# Protein levels across four subtypes of human soft tissue sarcoma in formalin-fixed tumour specimens [1-188 of 376]

Surgically resected primary tumours from patients with four common soft tissue sarcoma subtypes were profiled: undifferentiated pleomorphic sarcoma, leiomyosarcoma, synovial sarcoma and dedifferentiated liposarcoma. Proteins were extracted from formalin-fixed, paraffin-embedded sections after heat reversal of crosslinks and quantified by data-independent (SWATH) mass spectrometry. Leiomyosarcoma arises from smooth muscle. Synovial sarcoma is driven by an SS18–SSX fusion that alters chromatin regulation. Undifferentiated pleomorphic sarcoma lacks any defined line of differentiation and is often rich in immune infiltrate.

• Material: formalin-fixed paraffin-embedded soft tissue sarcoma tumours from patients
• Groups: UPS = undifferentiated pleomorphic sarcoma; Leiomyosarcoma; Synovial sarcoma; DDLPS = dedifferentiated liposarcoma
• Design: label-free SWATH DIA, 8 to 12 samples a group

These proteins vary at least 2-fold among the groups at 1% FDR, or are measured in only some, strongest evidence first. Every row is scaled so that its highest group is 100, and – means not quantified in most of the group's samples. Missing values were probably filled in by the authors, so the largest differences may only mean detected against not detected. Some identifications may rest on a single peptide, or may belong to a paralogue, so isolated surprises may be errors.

• Myosin light chain kinase, smooth muscle (MYLK); UPS = 3, Leiomyosarcoma = 100, Synovial sarcoma = 2, DDLPS = 3
• Calponin-1 (CNN1); UPS = 2, Leiomyosarcoma = 100, Synovial sarcoma = 3, DDLPS = 2
• Myosin regulatory light polypeptide 9 (MYL9); UPS = 5, Leiomyosarcoma = 100, Synovial sarcoma = 3, DDLPS = 5
• Transgelin (TAGLN); UPS = 1, Leiomyosarcoma = 100, Synovial sarcoma = 2, DDLPS = 1
• Pre-B-cell leukemia transcription factor-interacting protein 1 (PBXIP1); UPS = 6, Leiomyosarcoma = 100, Synovial sarcoma = 9, DDLPS = 9
• F-box only protein 2 (FBXO2); UPS = 6, Leiomyosarcoma = 8, Synovial sarcoma = 100, DDLPS = 9
• Myosin light polypeptide 6 (MYL6); UPS = 21, Leiomyosarcoma = 100, Synovial sarcoma = 11, DDLPS = 19
• Annexin A1 (ANXA1); UPS = 100, Leiomyosarcoma = 25, Synovial sarcoma = 8, DDLPS = 62
• Filamin-A (FLNA); UPS = 19, Leiomyosarcoma = 100, Synovial sarcoma = 18, DDLPS = 14
• Myosin light chain 6B (MYL6B); UPS = 26, Leiomyosarcoma = 100, Synovial sarcoma = 14, DDLPS = 22
• PDZ and LIM domain protein 7 (PDLIM7); UPS = 16, Leiomyosarcoma = 100, Synovial sarcoma = 20, DDLPS = 18
• Destrin (DSTN); UPS = 25, Leiomyosarcoma = 100, Synovial sarcoma = 18, DDLPS = 20
• Nidogen-1 (NID1); UPS = 16, Leiomyosarcoma = 100, Synovial sarcoma = 19, DDLPS = 20
• Desmin (DES); UPS = 8, Leiomyosarcoma = 100, Synovial sarcoma = 7, DDLPS = 7
• Inositol-3-phosphate synthase 1 (ISYNA1); UPS = 16, Leiomyosarcoma = 48, Synovial sarcoma = 100, DDLPS = 14
• Lipoma-preferred partner (LPP); UPS = 22, Leiomyosarcoma = 100, Synovial sarcoma = 27, DDLPS = 23
• RNA-binding protein with multiple splicing (RBPMS); UPS = 21, Leiomyosarcoma = 100, Synovial sarcoma = 26, DDLPS = 24
• Myosin-11 (MYH11); UPS = 26, Leiomyosarcoma = 100, Synovial sarcoma = 18, DDLPS = 28
• Extracellular superoxide dismutase [Cu-Zn] (SOD3); UPS = 20, Leiomyosarcoma = 100, Synovial sarcoma = 12, DDLPS = 18
• Heat shock protein beta-6 (HSPB6); UPS = 11, Leiomyosarcoma = 100, Synovial sarcoma = 7, DDLPS = 23
• Coagulation factor XIII A chain (F13A1); UPS = 100, Leiomyosarcoma = 10, Synovial sarcoma = 10, DDLPS = 40
• PDZ and LIM domain protein 3 (PDLIM3); UPS = 15, Leiomyosarcoma = 100, Synovial sarcoma = 17, DDLPS = 15
• Uncharacterized protein C11orf96 (C11orf96); UPS = 18, Leiomyosarcoma = 100, Synovial sarcoma = 15, DDLPS = 18
• Plastin-2 (LCP1); UPS = 100, Leiomyosarcoma = 27, Synovial sarcoma = 12, DDLPS = 46
• Filamin-C (FLNC); UPS = 27, Leiomyosarcoma = 100, Synovial sarcoma = 23, DDLPS = 20
• Integrin beta-1 (ITGB1); UPS = 33, Leiomyosarcoma = 100, Synovial sarcoma = 26, DDLPS = 31
• Transmembrane glycoprotein NMB (GPNMB); UPS = 100, Leiomyosarcoma = 47, Synovial sarcoma = 9, DDLPS = 27
• Filamin-B (FLNB); UPS = 34, Leiomyosarcoma = 100, Synovial sarcoma = 40, DDLPS = 24
• Phosphoglucomutase-like protein 5 (PGM5); UPS = 35, Leiomyosarcoma = 100, Synovial sarcoma = 45, DDLPS = 36
• WD repeat and FYVE domain-containing protein 1 (WDFY1); UPS = 27, Leiomyosarcoma = 100, Synovial sarcoma = 39, DDLPS = 30
• Integrin alpha-5 (ITGA5); UPS = 37, Leiomyosarcoma = 100, Synovial sarcoma = 24, DDLPS = 27
• Histone H3.3 (H3-3A); UPS = 67, Leiomyosarcoma = 16, Synovial sarcoma = 100, DDLPS = 13
• Heat shock protein beta-1 (HSPB1); UPS = 37, Leiomyosarcoma = 100, Synovial sarcoma = 14, DDLPS = 21
• Histone acetyltransferase type B catalytic subunit (HAT1); UPS = 26, Leiomyosarcoma = 100, Synovial sarcoma = 30, DDLPS = 34
• Monocyte differentiation antigen CD14 (CD14); UPS = 100, Leiomyosarcoma = 31, Synovial sarcoma = 20, DDLPS = 69
• Scavenger receptor cysteine-rich type 1 protein M130 (CD163); UPS = 100, Leiomyosarcoma = 39, Synovial sarcoma = 19, DDLPS = 63
• Platelet-activating factor acetylhydrolase IB subunit alpha1 (PAFAH1B3); UPS = 26, Leiomyosarcoma = 37, Synovial sarcoma = 100, DDLPS = 20
• Ras suppressor protein 1 (RSU1); UPS = 33, Leiomyosarcoma = 100, Synovial sarcoma = 28, DDLPS = 29
• Golgi-associated plant pathogenesis-related protein 1 (GLIPR2); UPS = 52, Leiomyosarcoma = 100, Synovial sarcoma = 25, DDLPS = 55
• Annexin A11 (ANXA11); UPS = 100, Leiomyosarcoma = 39, Synovial sarcoma = 32, DDLPS = 75
• Sushi domain-containing protein 2 (SUSD2); UPS = 22, Leiomyosarcoma = 100, Synovial sarcoma = 29, DDLPS = 21
• Myosin regulatory light chain 12B (MYL12B/MYL12A); UPS = 38, Leiomyosarcoma = 100, Synovial sarcoma = 27, DDLPS = 35
• Vinculin (VCL); UPS = 40, Leiomyosarcoma = 100, Synovial sarcoma = 29, DDLPS = 29
• Caldesmon (CALD1); UPS = 26, Leiomyosarcoma = 100, Synovial sarcoma = 32, DDLPS = 29
• Paraspeckle component 1 (PSPC1); UPS = 39, Leiomyosarcoma = 43, Synovial sarcoma = 100, DDLPS = 40
• Dihydropyrimidinase-related protein 3 (DPYSL3); UPS = 50, Leiomyosarcoma = 100, Synovial sarcoma = 22, DDLPS = 43
• Serine/threonine-protein kinase WNK1 (WNK1); UPS = 29, Leiomyosarcoma = 50, Synovial sarcoma = 100, DDLPS = 38
• Selenide, water dikinase 1 (SEPHS1); UPS = 34, Leiomyosarcoma = 33, Synovial sarcoma = 100, DDLPS = 34
• BAG family molecular chaperone regulator 2 (BAG2); UPS = 36, Leiomyosarcoma = 100, Synovial sarcoma = 23, DDLPS = 42
• Mitogen-activated protein kinase 13 (MAPK13/MAPK12); UPS = 36, Leiomyosarcoma = 100, Synovial sarcoma = 33, DDLPS = 36
• Coronin-1A (CORO1A); UPS = 100, Leiomyosarcoma = 26, Synovial sarcoma = 17, DDLPS = 45
• Platelet-activating factor acetylhydrolase IB subunit alpha2 (PAFAH1B2); UPS = 54, Leiomyosarcoma = 29, Synovial sarcoma = 100, DDLPS = 37
• Scaffold protein ILK (ILK); UPS = 46, Leiomyosarcoma = 100, Synovial sarcoma = 36, DDLPS = 33
• Creatine kinase B-type (CKB); UPS = 16, Leiomyosarcoma = 100, Synovial sarcoma = 27, DDLPS = 19
• Heterochromatin protein 1-binding protein 3 (HP1BP3); UPS = 36, Leiomyosarcoma = 40, Synovial sarcoma = 100, DDLPS = 31
• Alpha-crystallin B chain (CRYAB); UPS = 42, Leiomyosarcoma = 100, Synovial sarcoma = 23, DDLPS = 32
• Interleukin enhancer-binding factor 3 (ILF3); UPS = 33, Leiomyosarcoma = 28, Synovial sarcoma = 100, DDLPS = 30
• Gamma-enolase (ENO2); UPS = 32, Leiomyosarcoma = 100, Synovial sarcoma = 64, DDLPS = 21
• Reticulocalbin-3 (RCN3); UPS = 47, Leiomyosarcoma = 22, Synovial sarcoma = 24, DDLPS = 100
• Cytosolic non-specific dipeptidase (CNDP2); UPS = 100, Leiomyosarcoma = 33, Synovial sarcoma = 46, DDLPS = 65
• Adapter SH3BGRL (SH3BGRL); UPS = 30, Leiomyosarcoma = 100, Synovial sarcoma = 47, DDLPS = 27
• Cold-inducible RNA-binding protein (CIRBP); UPS = 25, Leiomyosarcoma = 21, Synovial sarcoma = 100, DDLPS = 28
• Polypyrimidine tract-binding protein 1 (PTBP1); UPS = 54, Leiomyosarcoma = 34, Synovial sarcoma = 100, DDLPS = 51
• HLA class I histocompatibility antigen, B alpha chain (HLA-B); UPS = 100, Leiomyosarcoma = 51, Synovial sarcoma = 19, DDLPS = 34
• Cellular retinoic acid-binding protein 2 (CRABP2); UPS = 30, Leiomyosarcoma = 13, Synovial sarcoma = 100, DDLPS = 35
• Myosin light chain 1/3, skeletal muscle isoform (MYL1); UPS = 37, Leiomyosarcoma = 100, Synovial sarcoma = 23, DDLPS = 39
• NAD-dependent protein deacylase sirtuin-5, mitochondrial (SIRT5); UPS = 43, Leiomyosarcoma = 30, Synovial sarcoma = 8, DDLPS = 100
• Amine oxidase [copper-containing] 3 (AOC3); UPS = 36, Leiomyosarcoma = 100, Synovial sarcoma = 24, DDLPS = 39
• Dolichyl-diphosphooligosaccharide--protein glycosyltransferase subunit STT3A (STT3A); UPS = 42, Leiomyosarcoma = 100, Synovial sarcoma = 24, DDLPS = 34
• Protein phosphatase 1 regulatory subunit 14A (PPP1R14A); UPS = 32, Leiomyosarcoma = 100, Synovial sarcoma = 24, DDLPS = 24
• Prolow-density lipoprotein receptor-related protein 1 (LRP1); UPS = 100, Leiomyosarcoma = 32, Synovial sarcoma = 75, DDLPS = 89
• 3-ketoacyl-CoA thiolase, peroxisomal (ACAA1); UPS = 75, Leiomyosarcoma = 33, Synovial sarcoma = 8, DDLPS = 100
• Cysteine and glycine-rich protein 1 (CSRP1); UPS = 42, Leiomyosarcoma = 100, Synovial sarcoma = 20, DDLPS = 26
• Putative heat shock protein HSP 90-alpha A4 (HSP90AA4P); UPS = 100, Leiomyosarcoma = 42, Synovial sarcoma = 61, DDLPS = 21
• Decorin (DCN); UPS = 56, Leiomyosarcoma = 29, Synovial sarcoma = 17, DDLPS = 100
• Double-strand-break repair protein rad21 homolog (RAD21); UPS = 41, Leiomyosarcoma = 100, Synovial sarcoma = 49, DDLPS = 38
• NAD-dependent protein deacetylase sirtuin-3, mitochondrial (SIRT3); UPS = 34, Leiomyosarcoma = 100, Synovial sarcoma = 24, DDLPS = 32
• Hematopoietic lineage cell-specific protein (HCLS1); UPS = 100, Leiomyosarcoma = 33, Synovial sarcoma = 32, DDLPS = 73
• Thymidine phosphorylase (TYMP); UPS = 100, Leiomyosarcoma = 27, Synovial sarcoma = 20, DDLPS = 50
• Plastin-3 (PLS3); UPS = 100, Leiomyosarcoma = 39, Synovial sarcoma = 29, DDLPS = 69
• RNA-binding protein with serine-rich domain 1 (RNPS1); UPS = 35, Leiomyosarcoma = 48, Synovial sarcoma = 100, DDLPS = 27
• Sarcolemmal membrane-associated protein (SLMAP); UPS = 32, Leiomyosarcoma = 100, Synovial sarcoma = 37, DDLPS = 51
• UDP-glucose 6-dehydrogenase (UGDH); UPS = 100, Leiomyosarcoma = 28, Synovial sarcoma = 30, DDLPS = 59
• Actin-related protein 2/3 complex subunit 1B (ARPC1B); UPS = 100, Leiomyosarcoma = 47, Synovial sarcoma = 35, DDLPS = 57
• Transforming growth factor beta-1-induced transcript 1 protein (TGFB1I1); UPS = 41, Leiomyosarcoma = 100, Synovial sarcoma = 30, DDLPS = 50
• Ribosome quality control complex subunit TCF25 (TCF25); UPS = 39, Leiomyosarcoma = 100, Synovial sarcoma = 25, DDLPS = 41
• Allograft inflammatory factor 1 (AIF1); UPS = 100, Leiomyosarcoma = 60, Synovial sarcoma = 28, DDLPS = 79
• Selenoprotein M (SELENOM); UPS = 29, Leiomyosarcoma = 100, Synovial sarcoma = 38, DDLPS = 35
• Peptidyl-prolyl cis-trans isomerase FKBP10 (FKBP10); UPS = 55, Leiomyosarcoma = 25, Synovial sarcoma = 100, DDLPS = 68
• Cathepsin B (CTSB); UPS = 100, Leiomyosarcoma = 25, Synovial sarcoma = 23, DDLPS = 62
• Beta-2-microglobulin (B2M); UPS = 100, Leiomyosarcoma = 77, Synovial sarcoma = 28, DDLPS = 60
• Coronin-1B (CORO1B); UPS = 34, Leiomyosarcoma = 100, Synovial sarcoma = 27, DDLPS = 35
• Heterogeneous nuclear ribonucleoprotein R (HNRNPR); UPS = 36, Leiomyosarcoma = 30, Synovial sarcoma = 100, DDLPS = 29
• Annexin A6 (ANXA6); UPS = 45, Leiomyosarcoma = 100, Synovial sarcoma = 27, DDLPS = 46
• Heterogeneous nuclear ribonucleoprotein H (HNRNPH1); UPS = 40, Leiomyosarcoma = 37, Synovial sarcoma = 100, DDLPS = 29
• 26S proteasome non-ATPase regulatory subunit 12 (PSMD12); UPS = 31, Leiomyosarcoma = 100, Synovial sarcoma = 18, DDLPS = 32
• S-phase kinase-associated protein 1 (SKP1); UPS = 50, Leiomyosarcoma = 53, Synovial sarcoma = 100, DDLPS = 38
• Heterogeneous nuclear ribonucleoprotein U (HNRNPU); UPS = 43, Leiomyosarcoma = 26, Synovial sarcoma = 100, DDLPS = 38
• Histone H1.0 (H1-0); UPS = 26, Leiomyosarcoma = 42, Synovial sarcoma = 100, DDLPS = 15
• Lumican (LUM); UPS = 41, Leiomyosarcoma = 47, Synovial sarcoma = 14, DDLPS = 100
• Smoothelin (SMTN); UPS = 35, Leiomyosarcoma = 100, Synovial sarcoma = 32, DDLPS = 41
• X-ray repair cross-complementing protein 5 (XRCC5); UPS = 51, Leiomyosarcoma = 34, Synovial sarcoma = 100, DDLPS = 46
• Ras GTPase-activating-like protein IQGAP1 (IQGAP1); UPS = 100, Leiomyosarcoma = 54, Synovial sarcoma = 28, DDLPS = 65
• Probable ATP-dependent RNA helicase DDX17 (DDX17); UPS = 49, Leiomyosarcoma = 34, Synovial sarcoma = 100, DDLPS = 35
• SH3 domain-binding glutamic acid-rich-like protein 3 (SH3BGRL3); UPS = 83, Leiomyosarcoma = 45, Synovial sarcoma = 32, DDLPS = 100
• Dermatopontin (DPT); UPS = 46, Leiomyosarcoma = 39, Synovial sarcoma = 14, DDLPS = 100
• CCR4-NOT transcription complex subunit 9 (CNOT9); UPS = 100, Leiomyosarcoma = 43, Synovial sarcoma = 29, DDLPS = 70
• Ras-related protein R-Ras (RRAS); UPS = 53, Leiomyosarcoma = 100, Synovial sarcoma = 40, DDLPS = 55
• Leiomodin-1 (LMOD1); UPS = 41, Leiomyosarcoma = 100, Synovial sarcoma = 45, DDLPS = 50
• Laminin subunit beta-2 (LAMB2); UPS = 25, Leiomyosarcoma = 100, Synovial sarcoma = 30, DDLPS = 32
• Cell adhesion molecule 1 (CADM1); UPS = 35, Leiomyosarcoma = 41, Synovial sarcoma = 100, DDLPS = 39
• Cx9C motif-containing protein 4 (CMC4); UPS = 17, Leiomyosarcoma = 19, Synovial sarcoma = 19, DDLPS = 100
• CD44 antigen (CD44); UPS = 100, Leiomyosarcoma = 53, Synovial sarcoma = 28, DDLPS = 77
• BTB/POZ domain-containing protein KCTD12 (KCTD12); UPS = 100, Leiomyosarcoma = 29, Synovial sarcoma = 26, DDLPS = 84
• Ubiquitin carboxyl-terminal hydrolase 5 (USP5); UPS = 53, Leiomyosarcoma = 36, Synovial sarcoma = 100, DDLPS = 49
• Cell surface glycoprotein MUC18 (MCAM); UPS = 44, Leiomyosarcoma = 100, Synovial sarcoma = 41, DDLPS = 38
• Isocitrate dehydrogenase [NADP] cytoplasmic (IDH1); UPS = 100, Leiomyosarcoma = 33, Synovial sarcoma = 60, DDLPS = 60
• 5-hydroxymethyl-dUMP N-hydrolase (DNPH1); UPS = 55, Leiomyosarcoma = 41, Synovial sarcoma = 100, DDLPS = 51
• 26S proteasome non-ATPase regulatory subunit 11 (PSMD11); UPS = 58, Leiomyosarcoma = 100, Synovial sarcoma = 29, DDLPS = 32
• Tenascin (TNC); UPS = 24, Leiomyosarcoma = 100, Synovial sarcoma = 69, DDLPS = 16
• Histone H2B type 1-D (H2BC5/H2BC4/H2BC18/…); UPS = 33, Leiomyosarcoma = 46, Synovial sarcoma = 100, DDLPS = 26
• Synemin (SYNM); UPS = 27, Leiomyosarcoma = 100, Synovial sarcoma = 29, DDLPS = 38
• Cytosol aminopeptidase (LAP3); UPS = 100, Leiomyosarcoma = 38, Synovial sarcoma = 25, DDLPS = 48
• EMILIN-1 (EMILIN1); UPS = 31, Leiomyosarcoma = 100, Synovial sarcoma = 41, DDLPS = 33
• H/ACA ribonucleoprotein complex subunit 1 (GAR1); UPS = 44, Leiomyosarcoma = 42, Synovial sarcoma = 100, DDLPS = 44
• RuvB-like 1 (RUVBL1); UPS = 20, Leiomyosarcoma = 71, Synovial sarcoma = 17, DDLPS = 100
• Proteolipid protein 2 (PLP2); UPS = 34, Leiomyosarcoma = 100, Synovial sarcoma = 32, DDLPS = 34
• Protein S100-A4 (S100A4); UPS = 100, Leiomyosarcoma = 30, Synovial sarcoma = 17, DDLPS = 58
• Tropomyosin alpha-1 chain (TPM1); UPS = 51, Leiomyosarcoma = 100, Synovial sarcoma = 39, DDLPS = 41
• Peptidyl-prolyl cis-trans isomerase FKBP9 (FKBP9); UPS = 78, Leiomyosarcoma = 37, Synovial sarcoma = 91, DDLPS = 100
• Aminoacyl tRNA synthase complex-interacting multifunctional protein 2 (AIMP2); UPS = 52, Leiomyosarcoma = 100, Synovial sarcoma = 46, DDLPS = 52
• Adenylyl cyclase-associated protein 1 (CAP1); UPS = 100, Leiomyosarcoma = 84, Synovial sarcoma = 29, DDLPS = 62
• X-ray repair cross-complementing protein 6 (XRCC6); UPS = 50, Leiomyosarcoma = 36, Synovial sarcoma = 100, DDLPS = 41
• Moesin (MSN); UPS = 100, Leiomyosarcoma = 87, Synovial sarcoma = 36, DDLPS = 65
• Dynamin-2 (DNM2); UPS = 100, Leiomyosarcoma = 42, Synovial sarcoma = 49, DDLPS = 70
• ADP-ribosylation factor-like protein 6-interacting protein 4 (ARL6IP4); UPS = 82, Leiomyosarcoma = 56, Synovial sarcoma = 23, DDLPS = 100
• Annexin A2 (ANXA2); UPS = 100, Leiomyosarcoma = 32, Synovial sarcoma = 41, DDLPS = 46
• Four and a half LIM domains protein 1 (FHL1); UPS = 37, Leiomyosarcoma = 100, Synovial sarcoma = 57, DDLPS = 44
• WAS/WASL-interacting protein family member 1 (WIPF1); UPS = 100, Leiomyosarcoma = 33, Synovial sarcoma = 33, DDLPS = 62
• Heterogeneous nuclear ribonucleoprotein D0 (HNRNPD); UPS = 39, Leiomyosarcoma = 36, Synovial sarcoma = 100, DDLPS = 41
• Heterogeneous nuclear ribonucleoprotein A1 (HNRNPA1); UPS = 40, Leiomyosarcoma = 32, Synovial sarcoma = 100, DDLPS = 36
• Basement membrane-specific heparan sulfate proteoglycan core protein (HSPG2); UPS = 38, Leiomyosarcoma = 100, Synovial sarcoma = 35, DDLPS = 52
• EH domain-containing protein 2 (EHD2); UPS = 58, Leiomyosarcoma = 100, Synovial sarcoma = 36, DDLPS = 48
• Palladin (PALLD); UPS = 49, Leiomyosarcoma = 100, Synovial sarcoma = 38, DDLPS = 39
• Acidic leucine-rich nuclear phosphoprotein 32 family member A (ANP32A); UPS = 45, Leiomyosarcoma = 42, Synovial sarcoma = 100, DDLPS = 37
• Galectin-3 (LGALS3); UPS = 100, Leiomyosarcoma = 69, Synovial sarcoma = 31, DDLPS = 87
• Histone H2A type 1 (H2AC11/H2AC7/H2AC12/…); UPS = 42, Leiomyosarcoma = 68, Synovial sarcoma = 100, DDLPS = 32
• Heterogeneous nuclear ribonucleoprotein D-like (HNRNPDL); UPS = 42, Leiomyosarcoma = 38, Synovial sarcoma = 100, DDLPS = 43
• TATA-binding protein-associated factor 2N (TAF15); UPS = 39, Leiomyosarcoma = 38, Synovial sarcoma = 100, DDLPS = 39
• HLA class I histocompatibility antigen, A alpha chain (HLA-A); UPS = 100, Leiomyosarcoma = 84, Synovial sarcoma = 33, DDLPS = 54
• Heterogeneous nuclear ribonucleoprotein L (HNRNPL); UPS = 48, Leiomyosarcoma = 42, Synovial sarcoma = 100, DDLPS = 38
• Thioredoxin domain-containing protein 5 (TXNDC5); UPS = 87, Leiomyosarcoma = 39, Synovial sarcoma = 42, DDLPS = 100
• Reticulon-1 (RTN1); UPS = 49, Leiomyosarcoma = 78, Synovial sarcoma = 36, DDLPS = 100
• Poly(rC)-binding protein 2 (PCBP2); UPS = 51, Leiomyosarcoma = 41, Synovial sarcoma = 100, DDLPS = 39
• Protein S100-A6 (S100A6); UPS = 77, Leiomyosarcoma = 100, Synovial sarcoma = 20, DDLPS = 83
• Spectrin alpha chain, non-erythrocytic 1 (SPTAN1); UPS = 81, Leiomyosarcoma = 38, Synovial sarcoma = 100, DDLPS = 79
• Far upstream element-binding protein 1 (FUBP1); UPS = 36, Leiomyosarcoma = 32, Synovial sarcoma = 100, DDLPS = 45
• Dipeptidyl peptidase 1 (CTSC); UPS = 91, Leiomyosarcoma = 41, Synovial sarcoma = 48, DDLPS = 100
• Disabled homolog 2 (DAB2); UPS = 100, Leiomyosarcoma = 43, Synovial sarcoma = 39, DDLPS = 71
• Serine/arginine-rich splicing factor 9 (SRSF9); UPS = 47, Leiomyosarcoma = 40, Synovial sarcoma = 100, DDLPS = 52
• HLA class II histocompatibility antigen, DR alpha chain (HLA-DRA); UPS = 100, Leiomyosarcoma = 51, Synovial sarcoma = 25, DDLPS = 56
• Alpha-actinin-1 (ACTN1); UPS = 77, Leiomyosarcoma = 100, Synovial sarcoma = 50, DDLPS = 38
• Serine/arginine-rich splicing factor 3 (SRSF3); UPS = 42, Leiomyosarcoma = 50, Synovial sarcoma = 100, DDLPS = 35
• Protein FAM98B (FAM98B); UPS = 60, Leiomyosarcoma = 57, Synovial sarcoma = 100, DDLPS = 41
• GDNF family receptor alpha-1 (GFRA1); UPS = 39, Leiomyosarcoma = 39, Synovial sarcoma = 100, DDLPS = 41
• N-acetyltaurine hydrolase (PTER); UPS = 35, Leiomyosarcoma = 100, Synovial sarcoma = 36, DDLPS = 33
• Ras-related protein Rab-9A (RAB9A); UPS = 61, Leiomyosarcoma = 71, Synovial sarcoma = 40, DDLPS = 100
• Heterogeneous nuclear ribonucleoproteins C1/C2 (HNRNPC); UPS = 41, Leiomyosarcoma = 36, Synovial sarcoma = 100, DDLPS = 39
• Heterogeneous nuclear ribonucleoprotein H2 (HNRNPH2); UPS = 58, Leiomyosarcoma = 48, Synovial sarcoma = 100, DDLPS = 45
• RNA-binding protein Musashi homolog 2 (MSI2); UPS = 50, Leiomyosarcoma = 60, Synovial sarcoma = 100, DDLPS = 49
• Gamma-interferon-inducible lysosomal thiol reductase (IFI30); UPS = 100, Leiomyosarcoma = 51, Synovial sarcoma = 36, DDLPS = 63
• Aldo-keto reductase family 1 member C1 (AKR1C1); UPS = 100, Leiomyosarcoma = 50, Synovial sarcoma = 33, DDLPS = 69
• Heterogeneous nuclear ribonucleoprotein Q (SYNCRIP); UPS = 61, Leiomyosarcoma = 38, Synovial sarcoma = 100, DDLPS = 43
• Integrin beta-5 (ITGB5); UPS = 66, Leiomyosarcoma = 100, Synovial sarcoma = 31, DDLPS = 59
• Sedoheptulokinase (SHPK); UPS = 42, Leiomyosarcoma = 100, Synovial sarcoma = 39, DDLPS = 42
• Secernin-1 (SCRN1); UPS = 46, Leiomyosarcoma = 30, Synovial sarcoma = 100, DDLPS = 56
• MARCKS-related protein (MARCKSL1); UPS = 40, Leiomyosarcoma = 43, Synovial sarcoma = 100, DDLPS = 78
• Superoxide dismutase [Mn], mitochondrial (SOD2); UPS = 100, Leiomyosarcoma = 78, Synovial sarcoma = 25, DDLPS = 62
• Low affinity immunoglobulin gamma Fc region receptor III-A (FCGR3A); UPS = 100, Leiomyosarcoma = 44, Synovial sarcoma = 41, DDLPS = 59
• 14-3-3 protein epsilon (YWHAE); UPS = 89, Leiomyosarcoma = 42, Synovial sarcoma = 100, DDLPS = 56
• Tensin-1 (TNS1); UPS = 54, Leiomyosarcoma = 100, Synovial sarcoma = 42, DDLPS = 49
• Costars family protein ABRACL (ABRACL); UPS = 45, Leiomyosarcoma = 100, Synovial sarcoma = 22, DDLPS = 42
• Lupus La protein (SSB); UPS = 45, Leiomyosarcoma = 42, Synovial sarcoma = 100, DDLPS = 40
• Protein canopy homolog 4 (CNPY4); UPS = 45, Leiomyosarcoma = 32, Synovial sarcoma = 100, DDLPS = 42
• Far upstream element-binding protein 3 (FUBP3); UPS = 58, Leiomyosarcoma = 42, Synovial sarcoma = 100, DDLPS = 51
• Protein phosphatase 1 regulatory subunit 12B (PPP1R12B); UPS = 55, Leiomyosarcoma = 100, Synovial sarcoma = 36, DDLPS = 42
• RNA-binding protein FUS (FUS); UPS = 45, Leiomyosarcoma = 35, Synovial sarcoma = 100, DDLPS = 43
• V-type proton ATPase subunit B, brain isoform (ATP6V1B2); UPS = 100, Leiomyosarcoma = 38, Synovial sarcoma = 40, DDLPS = 53

Leiomyosarcoma holds the highest levels of the smooth-muscle contractile machinery, including MYLK, calponin-1, MYL9, transgelin, desmin and MYH11, in line with its smooth-muscle origin. Undifferentiated pleomorphic sarcoma peaks in proteins typical of macrophages and other leukocytes, such as plastin-2, annexin A1, coagulation factor XIII A and GPNMB, while synovial sarcoma peaks in nuclear chromatin and RNA-binding proteins such as SET, ANP32A, SSB and HNRNPUL1. These are whole tumour sections, so stroma, infiltrating immune cells and blood contribute to each profile alongside the tumour cells.